## Proteome of human HCT116 cells after 6, 12 and 24 h of auxin-induced UPF1 depletion or DMSO (rows 1–84 of 505)

HCT116 colorectal cancer cells were engineered so that the RNA helicase UPF1 carries an auxin-inducible degron. They also express a plant auxin receptor F-box protein, so adding the auxin indole-3-acetic acid triggers rapid proteasomal degradation of UPF1. UPF1 is the central factor of nonsense-mediated mRNA decay (NMD), which destroys transcripts with premature stop codons and tunes many normal mRNAs. Whole-cell proteomes were compared after 6, 12 or 24 h of auxin or DMSO vehicle.

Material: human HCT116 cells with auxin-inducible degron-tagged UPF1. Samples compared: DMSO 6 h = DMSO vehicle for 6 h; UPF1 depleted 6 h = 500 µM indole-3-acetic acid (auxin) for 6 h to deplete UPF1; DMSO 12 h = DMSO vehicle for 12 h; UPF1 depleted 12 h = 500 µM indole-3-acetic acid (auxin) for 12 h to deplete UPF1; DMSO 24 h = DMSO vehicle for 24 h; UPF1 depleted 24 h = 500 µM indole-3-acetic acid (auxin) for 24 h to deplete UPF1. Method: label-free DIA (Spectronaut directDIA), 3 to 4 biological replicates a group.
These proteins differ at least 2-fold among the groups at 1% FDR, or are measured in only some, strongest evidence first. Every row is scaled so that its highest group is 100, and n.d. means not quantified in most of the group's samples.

Regulator of nonsense transcripts 1 (UPF1): DMSO 6 h = 100, UPF1 depleted 6 h = 7, DMSO 12 h = 99, UPF1 depleted 12 h = 6, DMSO 24 h = 88, UPF1 depleted 24 h = 7; E3 ubiquitin-protein ligase listerin (LTN1): DMSO 6 h = 11, UPF1 depleted 6 h = 54, DMSO 12 h = 12, UPF1 depleted 12 h = 99, DMSO 24 h = 10, UPF1 depleted 24 h = 100; Epithelial sodium channel subunit alpha (SCNN1A): DMSO 6 h = 10, UPF1 depleted 6 h = 20, DMSO 12 h = 10, UPF1 depleted 12 h = 42, DMSO 24 h = 11, UPF1 depleted 24 h = 100; Growth/differentiation factor 15 (GDF15): DMSO 6 h = 14, UPF1 depleted 6 h = 31, DMSO 12 h = 19, UPF1 depleted 12 h = 61, DMSO 24 h = 17, UPF1 depleted 24 h = 100; Stanniocalcin-2 (STC2): DMSO 6 h = 20, UPF1 depleted 6 h = 79, DMSO 12 h = 12, UPF1 depleted 12 h = 69, DMSO 24 h = 10, UPF1 depleted 24 h = 100; Homocysteine-responsive endoplasmic reticulum-resident ubiquitin-like domain member 1 protein (HERPUD1): DMSO 6 h = 22, UPF1 depleted 6 h = 50, DMSO 12 h = 16, UPF1 depleted 12 h = 100, DMSO 24 h = 20, UPF1 depleted 24 h = 91; A disintegrin and metalloproteinase with thrombospondin motifs 14 (ADAMTS14): DMSO 6 h = 13, UPF1 depleted 6 h = 46, DMSO 12 h = 11, UPF1 depleted 12 h = 86, DMSO 24 h = 12, UPF1 depleted 24 h = 100; Stearoyl-CoA desaturase (SCD): DMSO 6 h = 21, UPF1 depleted 6 h = 25, DMSO 12 h = 13, UPF1 depleted 12 h = 44, DMSO 24 h = 18, UPF1 depleted 24 h = 100; Histone-lysine N-methyltransferase 2B (KMT2B): DMSO 6 h = 14, UPF1 depleted 6 h = 32, DMSO 12 h = 12, UPF1 depleted 12 h = 46, DMSO 24 h = 14, UPF1 depleted 24 h = 100; CCN family member 1 (CCN1): DMSO 6 h = 100, UPF1 depleted 6 h = 93, DMSO 12 h = 18, UPF1 depleted 12 h = 21, DMSO 24 h = 12, UPF1 depleted 24 h = 30; Sestrin-2 (SESN2): DMSO 6 h = 13, UPF1 depleted 6 h = 25, DMSO 12 h = 15, UPF1 depleted 12 h = 77, DMSO 24 h = 15, UPF1 depleted 24 h = 100; Protein transport protein Sec31A (SEC31A): DMSO 6 h = 7, UPF1 depleted 6 h = 22, DMSO 12 h = 7, UPF1 depleted 12 h = 59, DMSO 24 h = 8, UPF1 depleted 24 h = 100; Poly [ADP-ribose] polymerase tankyrase-1 (TNKS): DMSO 6 h = 19, UPF1 depleted 6 h = 27, DMSO 12 h = 17, UPF1 depleted 12 h = 42, DMSO 24 h = 15, UPF1 depleted 24 h = 100; Transcription factor IIIB 50 kDa subunit (BRF2): DMSO 6 h = 16, UPF1 depleted 6 h = 50, DMSO 12 h = 18, UPF1 depleted 12 h = 84, DMSO 24 h = 14, UPF1 depleted 24 h = 100; Protein FAM219B (FAM219B): DMSO 6 h = 16, UPF1 depleted 6 h = 20, DMSO 12 h = 12, UPF1 depleted 12 h = 37, DMSO 24 h = 14, UPF1 depleted 24 h = 100; Heme oxygenase 1 (HMOX1): DMSO 6 h = 27, UPF1 depleted 6 h = 30, DMSO 12 h = 22, UPF1 depleted 12 h = 47, DMSO 24 h = 27, UPF1 depleted 24 h = 100; Low-density lipoprotein receptor (LDLR): DMSO 6 h = 29, UPF1 depleted 6 h = 64, DMSO 12 h = 22, UPF1 depleted 12 h = 84, DMSO 24 h = 23, UPF1 depleted 24 h = 100; Proprotein convertase subtilisin/kexin type 9 (PCSK9): DMSO 6 h = 14, UPF1 depleted 6 h = 22, DMSO 12 h = 12, UPF1 depleted 12 h = 71, DMSO 24 h = 18, UPF1 depleted 24 h = 100; Laminin subunit beta-3 (LAMB3): DMSO 6 h = 19, UPF1 depleted 6 h = 27, DMSO 12 h = 15, UPF1 depleted 12 h = 27, DMSO 24 h = 19, UPF1 depleted 24 h = 100; Perilipin-2 (PLIN2): DMSO 6 h = 19, UPF1 depleted 6 h = 23, DMSO 12 h = 23, UPF1 depleted 12 h = 43, DMSO 24 h = 20, UPF1 depleted 24 h = 100; PIDD1: DMSO 6 h = 20, UPF1 depleted 6 h = 39, DMSO 12 h = 21, UPF1 depleted 12 h = 86, DMSO 24 h = 18, UPF1 depleted 24 h = 100; Cyclic AMP-dependent transcription factor ATF-3 (ATF3): DMSO 6 h = 17, UPF1 depleted 6 h = 85, DMSO 12 h = 6, UPF1 depleted 12 h = 65, DMSO 24 h = 7, UPF1 depleted 24 h = 100; Apolipoprotein D (APOD): DMSO 6 h = 31, UPF1 depleted 6 h = 43, DMSO 12 h = 21, UPF1 depleted 12 h = 57, DMSO 24 h = 36, UPF1 depleted 24 h = 100; Thrombospondin-1 (THBS1): DMSO 6 h = 100, UPF1 depleted 6 h = 86, DMSO 12 h = 26, UPF1 depleted 12 h = 24, DMSO 24 h = 28, UPF1 depleted 24 h = 26; Secretogranin-2 (SCG2): DMSO 6 h = 82, UPF1 depleted 6 h = 58, DMSO 12 h = 100, UPF1 depleted 12 h = 55, DMSO 24 h = 73, UPF1 depleted 24 h = 22; TATA box-binding protein-associated factor RNA polymerase I subunit D (TAF1D): DMSO 6 h = 25, UPF1 depleted 6 h = 100, DMSO 12 h = 23, UPF1 depleted 12 h = 83, DMSO 24 h = 23, UPF1 depleted 24 h = 56; Transcription factor MafF (MAFF): DMSO 6 h = 52, UPF1 depleted 6 h = 100, DMSO 12 h = 28, UPF1 depleted 12 h = 70, DMSO 24 h = 25, UPF1 depleted 24 h = 80.
Mevalonate kinase (MVK): DMSO 6 h = 23, UPF1 depleted 6 h = 29, DMSO 12 h = 26, UPF1 depleted 12 h = 62, DMSO 24 h = 23, UPF1 depleted 24 h = 100; Protein FAM193A (FAM193A): DMSO 6 h = 26, UPF1 depleted 6 h = 61, DMSO 12 h = 28, UPF1 depleted 12 h = 94, DMSO 24 h = 26, UPF1 depleted 24 h = 100; Polypyrimidine tract-binding protein 2 (PTBP2): DMSO 6 h = 23, UPF1 depleted 6 h = 47, DMSO 12 h = 21, UPF1 depleted 12 h = 100, DMSO 24 h = 22, UPF1 depleted 24 h = 70; Sterol regulatory element-binding protein 1 (SREBF1): DMSO 6 h = 37, UPF1 depleted 6 h = 55, DMSO 12 h = 27, UPF1 depleted 12 h = 75, DMSO 24 h = 33, UPF1 depleted 24 h = 100; Kit ligand (KITLG): DMSO 6 h = 100, UPF1 depleted 6 h = 88, DMSO 12 h = 84, UPF1 depleted 12 h = 66, DMSO 24 h = 86, UPF1 depleted 24 h = 28; Collagen alpha-1(XVIII) chain (COL18A1): DMSO 6 h = 92, UPF1 depleted 6 h = 71, DMSO 12 h = 92, UPF1 depleted 12 h = 53, DMSO 24 h = 100, UPF1 depleted 24 h = 33; Nonsense-mediated mRNA decay factor SMG9 (SMG9): DMSO 6 h = 33, UPF1 depleted 6 h = 48, DMSO 12 h = 38, UPF1 depleted 12 h = 81, DMSO 24 h = 31, UPF1 depleted 24 h = 100; (Lyso)-N-acylphosphatidylethanolamine lipase (ABHD4): DMSO 6 h = 11, UPF1 depleted 6 h = 22, DMSO 12 h = 11, UPF1 depleted 12 h = 48, DMSO 24 h = 13, UPF1 depleted 24 h = 100; Protein MCM10 homolog (MCM10): DMSO 6 h = 99, UPF1 depleted 6 h = 100, DMSO 12 h = 95, UPF1 depleted 12 h = 63, DMSO 24 h = 93, UPF1 depleted 24 h = 27; Serine/arginine-rich splicing factor 5 (SRSF5): DMSO 6 h = 100, UPF1 depleted 6 h = 97, DMSO 12 h = 73, UPF1 depleted 12 h = 50, DMSO 24 h = 75, UPF1 depleted 24 h = 27; Class A basic helix-loop-helix protein 15 (BHLHA15): DMSO 6 h = 37, UPF1 depleted 6 h = 60, DMSO 12 h = 24, UPF1 depleted 12 h = 68, DMSO 24 h = 29, UPF1 depleted 24 h = 100; Uridine phosphorylase 1 (UPP1): DMSO 6 h = 15, UPF1 depleted 6 h = 20, DMSO 12 h = 27, UPF1 depleted 12 h = 39, DMSO 24 h = 24, UPF1 depleted 24 h = 100; C1orf116: DMSO 6 h = 23, UPF1 depleted 6 h = 31, DMSO 12 h = 27, UPF1 depleted 12 h = 53, DMSO 24 h = 23, UPF1 depleted 24 h = 100; Ras association domain-containing protein 1 (RASSF1): DMSO 6 h = 30, UPF1 depleted 6 h = 100, DMSO 12 h = 28, UPF1 depleted 12 h = 89, DMSO 24 h = 26, UPF1 depleted 24 h = 64; Bcl-2-binding component 3, isoforms 1/2 (BBC3): DMSO 6 h = 26, UPF1 depleted 6 h = 33, DMSO 12 h = 26, UPF1 depleted 12 h = 51, DMSO 24 h = 38, UPF1 depleted 24 h = 100; WASP homolog-associated protein with actin, membranes and microtubules (WHAMM): DMSO 6 h = 22, UPF1 depleted 6 h = 56, DMSO 12 h = 29, UPF1 depleted 12 h = 96, DMSO 24 h = 29, UPF1 depleted 24 h = 100; Squalene monooxygenase (SQLE): DMSO 6 h = 37, UPF1 depleted 6 h = 41, DMSO 12 h = 30, UPF1 depleted 12 h = 56, DMSO 24 h = 29, UPF1 depleted 24 h = 100; Testis-specific Y-encoded-like protein 2 (TSPYL2): DMSO 6 h = 22, UPF1 depleted 6 h = 44, DMSO 12 h = 20, UPF1 depleted 12 h = 73, DMSO 24 h = 18, UPF1 depleted 24 h = 100; mRNA decay activator protein ZFP36L1 (ZFP36L1): DMSO 6 h = 58, UPF1 depleted 6 h = 100, DMSO 12 h = 32, UPF1 depleted 12 h = 75, DMSO 24 h = 22, UPF1 depleted 24 h = 71; Centromere-associated protein E (CENPE): DMSO 6 h = 35, UPF1 depleted 6 h = 66, DMSO 12 h = 35, UPF1 depleted 12 h = 96, DMSO 24 h = 29, UPF1 depleted 24 h = 100; Dual specificity protein kinase CLK2 (CLK2): DMSO 6 h = 85, UPF1 depleted 6 h = 85, DMSO 12 h = 78, UPF1 depleted 12 h = 46, DMSO 24 h = 100, UPF1 depleted 24 h = 21; Protein regulator of cytokinesis 1 (PRC1): DMSO 6 h = 86, UPF1 depleted 6 h = 100, DMSO 12 h = 66, UPF1 depleted 12 h = 62, DMSO 24 h = 65, UPF1 depleted 24 h = 27; Tumor necrosis factor receptor superfamily member 12A (TNFRSF12A): DMSO 6 h = 49, UPF1 depleted 6 h = 100, DMSO 12 h = 23, UPF1 depleted 12 h = 56, DMSO 24 h = 23, UPF1 depleted 24 h = 69; ETS-related transcription factor Elf-3 (ELF3): DMSO 6 h = 18, UPF1 depleted 6 h = 28, DMSO 12 h = 40, UPF1 depleted 12 h = 78, DMSO 24 h = 47, UPF1 depleted 24 h = 100; NPC intracellular cholesterol transporter 1 (NPC1): DMSO 6 h = 36, UPF1 depleted 6 h = 42, DMSO 12 h = 29, UPF1 depleted 12 h = 57, DMSO 24 h = 34, UPF1 depleted 24 h = 100; Induced myeloid leukemia cell differentiation protein Mcl-1 (MCL1): DMSO 6 h = 78, UPF1 depleted 6 h = 100, DMSO 12 h = 44, UPF1 depleted 12 h = 73, DMSO 24 h = 31, UPF1 depleted 24 h = 71; Protein CASC3 (CASC3): DMSO 6 h = 35, UPF1 depleted 6 h = 53, DMSO 12 h = 34, UPF1 depleted 12 h = 65, DMSO 24 h = 28, UPF1 depleted 24 h = 100.
Dual specificity protein kinase CLK1 (CLK1): DMSO 6 h = 39, UPF1 depleted 6 h = 47, DMSO 12 h = 27, UPF1 depleted 12 h = 51, DMSO 24 h = 28, UPF1 depleted 24 h = 100; Rho-related GTP-binding protein RhoB (RHOB): DMSO 6 h = 34, UPF1 depleted 6 h = 41, DMSO 12 h = 28, UPF1 depleted 12 h = 64, DMSO 24 h = 36, UPF1 depleted 24 h = 100; Growth arrest and DNA damage-inducible protein GADD45 beta (GADD45B): DMSO 6 h = 31, UPF1 depleted 6 h = 100, DMSO 12 h = 30, UPF1 depleted 12 h = 89, DMSO 24 h = 20, UPF1 depleted 24 h = 81; UL16-binding protein 1 (ULBP1): DMSO 6 h = 19, UPF1 depleted 6 h = 29, DMSO 12 h = 16, UPF1 depleted 12 h = 37, DMSO 24 h = 19, UPF1 depleted 24 h = 100; Transmembrane protein 242 (TMEM242): DMSO 6 h = 25, UPF1 depleted 6 h = 29, DMSO 12 h = 22, UPF1 depleted 12 h = 49, DMSO 24 h = 26, UPF1 depleted 24 h = 100; Plexin-A3 (PLXNA3): DMSO 6 h = 31, UPF1 depleted 6 h = 40, DMSO 12 h = 25, UPF1 depleted 12 h = 58, DMSO 24 h = 30, UPF1 depleted 24 h = 100; Protein FAM241B (FAM241B): DMSO 6 h = 40, UPF1 depleted 6 h = 50, DMSO 12 h = 33, UPF1 depleted 12 h = 62, DMSO 24 h = 43, UPF1 depleted 24 h = 100; Insulin-like growth factor-binding protein 2 (IGFBP2): DMSO 6 h = 100, UPF1 depleted 6 h = 77, DMSO 12 h = 79, UPF1 depleted 12 h = 47, DMSO 24 h = 92, UPF1 depleted 24 h = 33; Agrin (AGRN): DMSO 6 h = 38, UPF1 depleted 6 h = 68, DMSO 12 h = 31, UPF1 depleted 12 h = 73, DMSO 24 h = 39, UPF1 depleted 24 h = 100; Probable RNA polymerase II nuclear localization protein SLC7A6OS (SLC7A6OS): DMSO 6 h = 32, UPF1 depleted 6 h = 39, DMSO 12 h = 34, UPF1 depleted 12 h = 73, DMSO 24 h = 24, UPF1 depleted 24 h = 100; Transcription factor Jun (JUN): DMSO 6 h = 69, UPF1 depleted 6 h = 100, DMSO 12 h = 22, UPF1 depleted 12 h = 64, DMSO 24 h = 16, UPF1 depleted 24 h = 70; Sulfiredoxin-1 (SRXN1): DMSO 6 h = 34, UPF1 depleted 6 h = 38, DMSO 12 h = 45, UPF1 depleted 12 h = 60, DMSO 24 h = 39, UPF1 depleted 24 h = 100; PCNA-associated factor (PCLAF): DMSO 6 h = 99, UPF1 depleted 6 h = 100, DMSO 12 h = 91, UPF1 depleted 12 h = 67, DMSO 24 h = 74, UPF1 depleted 24 h = 34; NBPF family member NBPF26 (NBPF26): DMSO 6 h = 29, UPF1 depleted 6 h = 39, DMSO 12 h = 22, UPF1 depleted 12 h = 59, DMSO 24 h = 25, UPF1 depleted 24 h = 100; Endogenous retroviral envelope protein HEMO (ERVMER34-1): DMSO 6 h = 100, UPF1 depleted 6 h = 70, DMSO 12 h = 93, UPF1 depleted 12 h = 37, DMSO 24 h = 97, UPF1 depleted 24 h = 23; Cell division cycle-associated protein 7 (CDCA7): DMSO 6 h = 83, UPF1 depleted 6 h = 73, DMSO 12 h = 95, UPF1 depleted 12 h = 52, DMSO 24 h = 100, UPF1 depleted 24 h = 21; Dickkopf-related protein 1 (DKK1): DMSO 6 h = 94, UPF1 depleted 6 h = 100, DMSO 12 h = 36, UPF1 depleted 12 h = 34, DMSO 24 h = 29, UPF1 depleted 24 h = 46; Cystine/glutamate transporter (SLC7A11): DMSO 6 h = 35, UPF1 depleted 6 h = 37, DMSO 12 h = 24, UPF1 depleted 12 h = 56, DMSO 24 h = 28, UPF1 depleted 24 h = 100; Radiation-inducible immediate-early gene IEX-1 (IER3): DMSO 6 h = 55, UPF1 depleted 6 h = 100, DMSO 12 h = 27, UPF1 depleted 12 h = 45, DMSO 24 h = 22, UPF1 depleted 24 h = 52; Fanconi anemia group J protein (BRIP1): DMSO 6 h = 100, UPF1 depleted 6 h = 94, DMSO 12 h = 78, UPF1 depleted 12 h = 60, DMSO 24 h = 81, UPF1 depleted 24 h = 26; Heat shock protein beta-8 (HSPB8): DMSO 6 h = 27, UPF1 depleted 6 h = 27, DMSO 12 h = 27, UPF1 depleted 12 h = 45, DMSO 24 h = 26, UPF1 depleted 24 h = 100; Laminin subunit beta-1 (LAMB1): DMSO 6 h = 100, UPF1 depleted 6 h = 95, DMSO 12 h = 80, UPF1 depleted 12 h = 72, DMSO 24 h = 93, UPF1 depleted 24 h = 38; DnaJ homolog subfamily B member 9 (DNAJB9): DMSO 6 h = 27, UPF1 depleted 6 h = 47, DMSO 12 h = 25, UPF1 depleted 12 h = 75, DMSO 24 h = 27, UPF1 depleted 24 h = 100; DNA polymerase delta subunit 4 (POLD4): DMSO 6 h = 21, UPF1 depleted 6 h = 30, DMSO 12 h = 22, UPF1 depleted 12 h = 60, DMSO 24 h = 21, UPF1 depleted 24 h = 100; Serine/threonine-protein kinase SMG1 (SMG1): DMSO 6 h = 41, UPF1 depleted 6 h = 51, DMSO 12 h = 45, UPF1 depleted 12 h = 81, DMSO 24 h = 38, UPF1 depleted 24 h = 100; Serine/arginine-rich splicing factor 2 (SRSF2): DMSO 6 h = 51, UPF1 depleted 6 h = 60, DMSO 12 h = 42, UPF1 depleted 12 h = 67, DMSO 24 h = 37, UPF1 depleted 24 h = 100; Tumor necrosis factor ligand superfamily member 9 (TNFSF9): DMSO 6 h = 29, UPF1 depleted 6 h = 39, DMSO 12 h = 23, UPF1 depleted 12 h = 76, DMSO 24 h = 32, UPF1 depleted 24 h = 100.
Formin-binding protein 4 (FNBP4): DMSO 6 h = 42, UPF1 depleted 6 h = 51, DMSO 12 h = 37, UPF1 depleted 12 h = 71, DMSO 24 h = 42, UPF1 depleted 24 h = 100; Ornithine decarboxylase (ODC1): DMSO 6 h = 100, UPF1 depleted 6 h = 69, DMSO 12 h = 94, UPF1 depleted 12 h = 86, DMSO 24 h = 52, UPF1 depleted 24 h = 33; Zinc finger protein 276 (ZNF276): DMSO 6 h = 31, UPF1 depleted 6 h = 45, DMSO 12 h = 25, UPF1 depleted 12 h = 55, DMSO 24 h = 33, UPF1 depleted 24 h = 100.

UPF1 falls to under a tenth of its control level at every auxin time point, while stress-response proteins GDF15 and SESN2 and NMD-sensitive products such as LTN1 rise progressively, most strongly by 24 h; the stress proteins ATF3 and HERPUD1 are also raised under depletion at every time point. Sterol and lipid synthesis proteins including LDLR, PCSK9, SCD, MVK, SC5D, CYP51A1 and SREBF1 also peak after 24 h of depletion. CCN1 and THBS1 are highest at 6 h in both arms, which likely reflects time in culture after handling rather than UPF1 loss.